== Ubiquitination sites in human TMD8 B-cell lymphoma cells after brief CSK inhibition ==

TMD8 is a diffuse large B-cell lymphoma line of the activated B-cell type that relies on chronic B-cell receptor signalling. CSK phosphorylates the C-terminal inhibitory tyrosine of Src-family kinases such as LYN and HCK, which keeps them switched off. Cells were treated with a small-molecule CSK inhibitor for 5 or 15 minutes or with DMSO, and ubiquitinated peptides were enriched through their diglycine remnants on lysine.

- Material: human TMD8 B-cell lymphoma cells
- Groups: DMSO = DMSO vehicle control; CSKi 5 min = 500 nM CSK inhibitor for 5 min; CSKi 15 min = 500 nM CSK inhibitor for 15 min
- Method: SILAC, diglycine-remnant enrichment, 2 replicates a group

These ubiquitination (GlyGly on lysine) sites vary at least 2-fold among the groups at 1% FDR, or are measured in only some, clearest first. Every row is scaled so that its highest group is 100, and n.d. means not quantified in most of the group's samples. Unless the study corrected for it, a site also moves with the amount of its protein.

gene	site	accession	DMSO	CSKi 5 min	CSKi 15 min
LYN	K40	P07948	3	100	43
LYN	K20	P07948	4	100	25
LYN	K162	P07948	4	100	53
LYN	K338	P07948	4	100	82
LYN	K278	P07948	5	100	87
LYN	K213	P07948	9	100	83
LYN	K9	P07948	13	100	53
TOLLIP	K146	Q9H0E2	12	100	74
LYN	K181	P07948	13	95	100
HCK	K60	P08631	20	100	90
HCK	K28	P08631	19	100	100
CBL	K471	P22681	19	100	35
SIT1	K147	Q9Y3P8	30	94	100
CD79A	K225	P11912	34	100	75

Most of the sites that change lie on the Src-family kinases LYN and HCK, and many rise several-fold within 5 minutes. This fits the idea that kinases released from CSK control are quickly tagged with ubiquitin. The E3 ligase CBL, which is known to target active Src-family kinases, and the receptor subunit CD79A also gain ubiquitinated sites.